**Protein levels across 30, 60 and 90 days of differentiation of human neuroepithelial stem cells**

Human neocortex-derived neuroepithelial stem cells were differentiated toward cortical neurons and sampled at 30, 60 and 90 days. Comparing these time points shows which proteins keep changing as the cultures mature after the first month.

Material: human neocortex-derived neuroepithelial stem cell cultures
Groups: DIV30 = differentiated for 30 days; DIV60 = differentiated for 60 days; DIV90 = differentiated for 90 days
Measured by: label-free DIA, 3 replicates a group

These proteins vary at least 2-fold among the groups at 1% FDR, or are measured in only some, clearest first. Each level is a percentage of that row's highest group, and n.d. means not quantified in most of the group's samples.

ACTR1A, Alpha-centractin  DIV30 = 100, DIV60 = 54, DIV90 = 8
ALDOC, Fructose-bisphosphate aldolase C  DIV30 = 14, DIV60 = 34, DIV90 = 100
ARHGAP29, Rho GTPase-activating protein 29  DIV30 = 22, DIV60 = 15, DIV90 = 100
ADD1, Alpha-adducin  DIV30 = 22, DIV60 = 50, DIV90 = 100
PRCP, Lysosomal Pro-X carboxypeptidase  DIV30 = 26, DIV60 = 64, DIV90 = 100
GALC, Galactocerebrosidase  DIV30 = 28, DIV60 = 91, DIV90 = 100
GSN, Gelsolin  DIV30 = 24, DIV60 = 58, DIV90 = 100
GFAP, Glial fibrillary acidic protein  DIV30 = 24, DIV60 = 54, DIV90 = 100
AK3, GTP:AMP phosphotransferase AK3, mitochondrial  DIV30 = 32, DIV60 = 86, DIV90 = 100
MMP14, Matrix metalloproteinase-14  DIV30 = 31, DIV60 = 87, DIV90 = 100
PLCD3, 1-phosphatidylinositol 4,5-bisphosphate phosphodiesterase delta-3  DIV30 = 32, DIV60 = 88, DIV90 = 100
MAOA, Amine oxidase [flavin-containing] A  DIV30 = 34, DIV60 = 69, DIV90 = 100
PSAP, Prosaposin  DIV30 = 37, DIV60 = 84, DIV90 = 100
GMPR, GMP reductase 1  DIV30 = 41, DIV60 = 75, DIV90 = 100
GUSB, Beta-glucuronidase  DIV30 = 42, DIV60 = 90, DIV90 = 100
MAN2B2, Epididymis-specific alpha-mannosidase  DIV30 = 41, DIV60 = 80, DIV90 = 100

Most of the proteins that vary rise steadily to a peak at day 90. These include the astrocyte filament GFAP, the astrocytic aldolase isoform ALDOC, and lysosomal proteins such as galactocerebrosidase, prosaposin, beta-glucuronidase and Pro-X carboxypeptidase. The rise in glial proteins shows that these cultures contain astrocyte-like cells as well as neurons.